# Phospholipid species in MCF-7 and T-47D breast cancer cells after 7 days of giredestrant, palbociclib or both

Two estrogen receptor-positive human breast cancer lines, MCF-7 and T-47D, were grown for seven days with vehicle (DMSO), the oral estrogen receptor degrader giredestrant (1 nM), the CDK4/6 inhibitor palbociclib (200 nM), or both drugs. Whole-cell lipid extracts were profiled by direct-infusion shotgun lipidomics in negative-ion mode, which covers phosphatidylethanolamines (including ether and plasmalogen forms), phosphatidylcholines and lysophospholipids. The study asks whether these drugs shift membranes toward polyunsaturated phospholipids, the substrates of lipid peroxidation, which would make cells more dependent on GPX4 and more prone to ferroptosis. Unlike the usual account, in which ACSL4 drives this process, the study found that lipid peroxidation in these cells depended on a peroxisomal AGPAT3 pathway.

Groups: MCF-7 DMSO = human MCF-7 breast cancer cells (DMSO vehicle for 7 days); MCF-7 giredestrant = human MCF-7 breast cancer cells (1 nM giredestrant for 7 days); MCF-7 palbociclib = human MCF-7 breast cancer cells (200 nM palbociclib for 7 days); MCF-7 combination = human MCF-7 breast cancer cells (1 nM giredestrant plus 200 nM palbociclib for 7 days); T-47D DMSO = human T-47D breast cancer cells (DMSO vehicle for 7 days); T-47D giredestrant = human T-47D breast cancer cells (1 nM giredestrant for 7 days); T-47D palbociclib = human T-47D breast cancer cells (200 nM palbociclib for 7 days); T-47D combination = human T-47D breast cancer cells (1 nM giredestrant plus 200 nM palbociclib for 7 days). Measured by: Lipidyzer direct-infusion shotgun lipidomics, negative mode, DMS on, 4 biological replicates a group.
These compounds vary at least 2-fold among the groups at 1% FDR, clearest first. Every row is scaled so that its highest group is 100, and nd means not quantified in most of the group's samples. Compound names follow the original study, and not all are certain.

metabolite	MCF-7 DMSO	MCF-7 giredestrant	MCF-7 palbociclib	MCF-7 combination	T-47D DMSO	T-47D giredestrant	T-47D palbociclib	T-47D combination
PE 15:0_18:1	10	7	10	6	49	58	100	87
PC 17:0_18:1	13	10	11	11	64	80	100	87
PE 17:0_18:1	18	13	17	10	58	54	100	71
PE 15:0_16:0	11	7	11	6	53	70	100	92
PE 18:0_15:0	8	7	10	8	62	65	100	88
PC 18:0_20:4	16	55	27	100	9	20	12	27
PE P-18:1_22:5	17	58	36	100	10	15	14	14
PE P-18:1_20:4	16	56	32	100	10	18	17	29
PE 16:0_20:5	17	21	19	10	37	55	63	100
PE O-18:0_18:1	22	18	21	15	66	59	100	63
PE P-16:0_20:4	17	58	35	100	11	17	20	33
PE P-16:0_22:5	13	52	26	100	11	16	15	22
PE 16:0_17:0	15	11	17	8	59	65	100	86
PC 16:0_20:3	11	29	27	54	25	52	40	100
PE O-16:0_18:1	18	16	19	14	55	58	100	78
PC 18:0_20:3	11	38	31	100	19	34	28	62
PE 18:1_20:5	18	24	22	14	31	50	69	100
PC 14:0_14:0	72	60	100	46	26	17	25	19
PE O-18:0_20:5	13	21	13	15	38	62	95	100
PE O-18:0_20:1	16	10	17	10	66	53	100	39
PE 17:0_16:1	30	23	29	14	63	57	100	72
PE O-18:0_16:0	14	12	14	11	57	62	100	75
PE O-16:0_18:0	17	13	15	15	64	63	100	78
PC 16:0_20:1	32	18	31	19	100	61	78	40
PC 16:0_20:5	14	45	20	35	24	59	36	100
LPC 18:0	17	34	28	70	71	88	71	100
PE 17:0_22:2	18	19	21	19	66	79	100	92
PE P-18:0_22:5	21	54	34	100	17	23	26	26
PE O-18:0_22:6	33	45	16	33	72	75	100	74
LPE 17:0	15	13	17	13	42	46	100	61
PE P-18:0_20:4	23	63	39	100	19	32	35	54
LPC 18:1	23	18	17	26	100	92	96	93
PC 18:0_22:5	30	55	46	100	21	27	21	21
PC 15:0_18:1	22	21	22	20	65	76	100	96
PC 18:0_18:2	21	56	48	100	26	37	37	52
PE 15:0_20:4	18	22	18	16	31	71	77	100
PE O-16:0_16:0	21	16	18	14	60	66	100	92
PE P-16:0_16:1	63	60	100	47	26	18	36	26
PE 18:0_14:1	85	52	100	45	19	10	19	13
PE O-18:0_16:1	42	35	45	20	68	58	100	60
LPC 16:0	18	23	20	27	70	89	77	100
PE 18:0_17:0	15	16	20	13	60	62	100	87
PE P-18:1_20:3	25	51	84	100	21	26	45	44
PE O-18:0_20:4	24	38	27	35	41	77	88	100
PC 16:0_20:4	28	80	46	100	22	52	31	80
PE P-18:1_22:6	28	88	25	100	22	29	25	29
PC 20:0_20:4	30	64	43	100	20	38	21	30
PC 18:1_20:1	50	24	53	28	100	59	76	35
PC 15:0_16:1	24	28	33	25	48	58	100	79
PC 16:0_16:0	30	30	29	33	85	92	100	93
PE P-16:0_22:6	29	99	25	100	24	28	26	35
LPE 20:1	29	15	53	26	69	41	100	37
PC 15:0_20:3	15	21	18	28	34	49	64	100
PE 16:0_20:1	40	24	50	25	100	57	92	40
PE P-16:0_20:3	33	52	91	100	25	28	55	51
PE 17:0_20:4	26	41	28	33	44	74	87	100
PC 18:0_20:5	21	82	29	100	29	66	41	97
PC 12:0_16:0	26	29	26	19	49	61	77	100
PC 14:0_16:1	86	73	100	52	32	26	43	33
PC 14:0_20:4	47	86	60	100	21	41	31	53
PE P-16:0_20:5	22	79	37	86	33	44	62	100
PC 18:1_20:4	54	72	58	100	26	54	33	52
PC 18:2_20:4	59	62	68	100	18	32	27	48
PE 18:0_20:5	25	44	31	33	44	54	72	100
PC 18:1_20:3	28	38	48	80	43	83	60	100
PE O-18:0_20:3	24	39	41	46	46	72	99	100
PE 18:1_16:1	100	52	85	27	69	55	90	69
PE O-16:0_20:4	26	65	45	96	28	64	74	100
PE 16:0_16:0	52	33	40	26	74	67	100	92
PE 17:0_18:2	25	33	28	32	50	62	100	79
PE P-18:1_20:5	23	80	41	100	31	52	59	96
PE O-16:0_22:5	24	66	37	100	36	69	80	83
PE O-18:0_18:2	28	41	37	37	50	68	100	86
PE 17:0_22:5	27	37	30	36	54	68	100	74
PE 18:2_14:1	54	62	100	48	20	27	37	38
PE P-16:0_22:4	35	57	54	100	23	36	40	59
PE P-18:0_20:5	24	54	27	68	35	50	72	100
LPE 16:0	34	32	46	27	64	62	100	91
PE P-18:1_22:4	44	63	73	100	19	30	29	37
PE 18:0_20:3	33	61	67	100	30	35	41	56
PC 15:0_20:4	22	46	28	56	39	66	74	100
PE O-16:0_16:1	39	40	51	24	67	63	100	79
PE 18:1_22:1	99	50	100	40	63	35	63	30
PC 15:0_18:2	24	48	34	58	32	64	69	100
PE O-18:0_18:0	28	29	29	23	68	60	100	70
PC 17:0_16:1	39	33	40	29	61	69	100	87
LPE 18:1	36	28	48	30	62	56	100	77
LPE 20:4	23	43	30	56	30	55	58	100
PE 18:0_20:1	44	31	67	47	100	49	87	36
PE P-18:0_18:1	50	36	54	31	64	53	100	63
PE 18:0_22:5	51	81	67	100	35	33	43	41
PC 17:0_18:2	24	39	28	47	48	83	84	100
PE 16:0_22:6	52	100	28	53	63	71	67	93
PE P-16:0_18:2	48	40	100	50	27	28	54	39
PE 18:0_16:1	90	72	100	54	53	32	52	36
PE 18:1_20:1	77	39	99	36	92	49	100	36
PE 17:0_20:3	29	39	36	45	52	75	99	100
PC 14:0_18:2	69	100	98	95	32	39	51	58
PC 18:1_18:1	74	35	54	33	100	80	87	56
PC 14:1_18:1	100	43	74	35	27	21	22	13
PE 18:0_22:4	71	75	81	100	37	33	48	49
PE 16:0_20:4	34	46	43	33	37	65	61	100
PC 16:0_18:0	35	51	47	65	84	87	90	100
PC 16:0_18:2	31	61	58	69	48	70	69	100
PE P-18:0_16:0	37	39	40	37	82	75	100	80
PC 16:0_18:1	37	43	46	41	91	90	94	100
PE 17:0_22:6	44	51	29	37	80	81	100	75
PE P-18:0_20:3	35	59	84	100	32	45	75	79
PE 14:1_16:0	89	54	100	36	29	26	32	17
PC 16:0_22:1	36	25	38	38	100	61	69	39
PC 18:1_22:6	100	57	46	40	55	49	49	27
PE 18:1_20:4	38	53	51	46	31	58	60	100
PC 18:0_20:1	41	29	61	45	100	65	87	51
PE 14:0_22:6	64	100	24	31	45	41	51	64
PE 18:0_22:2	65	53	100	81	37	25	34	29
PE P-18:0_22:6	38	100	28	99	41	47	48	48
LPC 18:2	26	28	22	52	56	82	85	100
PE 16:0_20:3	32	47	59	54	38	57	67	100
PE 17:0_22:4	34	37	33	35	57	68	100	81
PE 16:0_18:3	50	52	53	29	53	58	82	100
PE 18:1_18:1	94	53	87	36	78	58	100	63
PE 16:0_18:1	60	50	60	38	88	71	100	89
PE 18:2_22:5	75	82	69	100	24	29	43	41
PE 18:1_18:3	67	45	60	31	50	57	92	100
PE 17:0_20:2	28	27	31	33	60	70	100	92
PE P-18:0_20:1	45	30	56	31	76	47	100	36
PC 12:0_18:1	37	38	41	28	47	61	80	100
PE 18:1_20:3	36	48	75	64	36	55	72	100
PE O-16:0_18:2	33	38	52	35	54	73	100	92
PE 18:1_22:2	86	39	100	45	41	28	46	33
PC 14:0_20:3	33	59	70	100	34	56	50	90
PC 18:2_18:2	59	59	85	100	32	47	58	70
PC 12:0_18:0	29	50	38	39	49	62	80	100
PE 18:0_18:2	49	85	80	100	40	41	57	61
PE P-18:1_18:2	39	58	100	100	29	45	57	65
PC 14:0_22:5	71	100	80	87	31	42	35	36
PC 17:0_20:3	27	25	27	37	52	76	76	100
PC 18:2_20:3	37	42	65	100	27	40	40	72
PE O-18:0_22:5	33	57	35	60	47	78	100	78
PE 14:0_18:1	75	59	71	35	87	69	100	77
PE 15:0_22:5	26	36	30	32	50	62	100	81
PE 16:0_22:5	44	100	59	75	38	59	64	78
PE 18:2_20:4	63	81	76	93	34	57	63	100
LPC 16:1	37	32	28	30	100	97	88	100
LPC 20:4	24	55	29	100	27	59	35	79
PE 16:0_16:1	91	66	100	37	83	63	84	70
PE 18:0_20:4	47	91	66	100	41	57	59	93
PC 16:1_20:0	90	55	100	47	69	42	52	36
PE P-18:0_16:1	80	57	100	38	77	60	96	64
PE P-18:0_22:4	53	62	67	100	30	44	61	61
PC 14:0_20:1	73	40	74	36	100	56	70	42
PE 14:0_16:1	100	80	100	38	62	46	67	49
PC 16:0_18:3	35	50	41	53	42	57	56	100
PE 15:0_22:4	29	34	32	34	50	55	100	89
PC 18:1_22:4	100	40	69	55	50	55	47	38
PC 18:2_16:1	89	88	100	87	42	51	72	66
PC 16:0_22:5	40	79	62	100	40	63	45	57
PE 18:0_20:2	54	60	93	100	45	41	54	54
PC 18:1_20:5	41	62	39	59	44	95	57	100
PE 18:2_20:3	44	64	83	100	38	55	69	98
PE P-16:0_18:1	66	56	100	90	61	41	74	52
PC 18:1_22:1	68	39	87	67	100	57	74	40
PC 18:0_22:4	52	48	64	100	37	42	35	41
PC 18:0_22:6	63	100	40	87	40	42	37	37
PE 16:0_18:2	45	62	61	48	50	66	79	100
PE 18:0_16:0	59	53	60	43	88	73	100	90
PE 16:0_22:4	77	85	72	61	41	63	76	100
PE O-18:0_22:4	45	43	38	41	45	69	100	77
PC 16:1_18:1	100	59	74	43	65	54	80	56
PE 18:1_22:4	100	62	89	62	46	53	79	73
PC 14:1_18:0	82	76	100	77	38	27	29	23
PE 18:1_18:2	62	60	82	48	51	65	96	100
PE P-18:1_16:0	47	68	69	100	64	43	48	39
LPE 20:3	36	37	48	67	37	49	78	100
PE 18:2_20:1	63	57	100	56	61	48	82	42
PC 16:0_20:2	49	48	59	66	92	99	91	100
PC 18:1_22:2	100	44	89	56	57	38	46	27
PE P-16:0_20:1	39	42	75	100	72	39	68	34
PC 18:0_20:2	39	48	60	100	63	60	63	61
PC 18:1_22:5	100	75	95	98	59	79	59	47
PE 18:2_22:4	100	70	80	80	33	36	58	52
PC 18:2_20:2	41	54	64	100	31	40	36	40
PC 17:0_20:4	37	60	37	66	54	85	81	100
PE 14:0_16:0	81	47	56	39	86	71	100	81
PE 18:1_14:1	100	53	86	53	52	44	67	53
PE 22:0_18:1	100	53	81	41	74	50	73	51
PE 14:0_20:4	71	69	70	50	44	67	73	100
PE 18:0_22:6	77	100	48	73	75	51	67	57
PE 18:1_22:6	86	100	47	59	82	71	91	79
PC 18:0_18:0	46	74	61	100	60	63	66	80
PE 18:2_16:1	75	62	80	43	59	67	91	100
PC 14:0_18:0	100	82	96	87	75	56	63	49
PC 17:0_22:4	47	41	32	31	76	78	100	94
PC 18:1_20:2	78	47	80	66	100	95	90	65
PC 16:1_18:0	76	76	100	80	68	49	60	53
PC 16:0_22:2	100	49	98	70	100	71	59	43
PE P-18:0_18:2	50	46	80	53	57	65	100	90
PE 14:0_22:5	76	100	69	60	40	46	60	54
LPE 18:2	42	41	55	52	48	59	100	96
PE P-18:1_16:1	61	63	100	56	41	48	58	59
LPE 18:0	49	56	88	79	61	52	100	78
PE 16:0_20:2	52	49	73	56	63	70	82	100
LPE 16:1	75	52	83	43	70	59	100	85
PE P-18:0_18:0	57	55	60	47	80	55	100	61
PC 17:0_22:5	36	44	41	48	69	85	99	100
PC 18:0_18:3	39	73	54	100	40	46	55	74
PC 18:1_20:0	80	48	76	53	100	65	77	47
PE P-14:0_18:1	73	66	100	77	50	43	79	74
PE 14:0_20:3	49	54	80	63	42	63	76	100
PC 16:0_22:6	78	100	49	72	67	77	64	68
PC 20:0_20:3	42	60	64	100	63	83	56	74
PE 14:0_22:4	100	79	76	44	40	70	83	93
PC 17:0_22:6	46	49	42	46	73	68	100	82
PC 12:0_16:1	63	56	64	47	62	65	77	100
PE 18:2_20:2	71	68	100	88	51	49	69	58
PE P-16:0_18:0	69	75	100	100	66	47	67	64
PC 17:0_20:5	52	46	47	58	77	88	93	100
PC 17:0_18:3	54	45	53	47	88	82	100	94

In MCF-7, plasmalogen PEs carrying arachidonate (20:4) or 22:5 are lowest with vehicle, higher with palbociclib, higher again with giredestrant and highest with the combination. Species with odd-chain fatty acids (15:0, 17:0) are more abundant in T-47D than in MCF-7 under every condition, often several-fold. This gap reflects a difference between the cell lines rather than a drug effect, although within T-47D these species are mostly highest with palbociclib.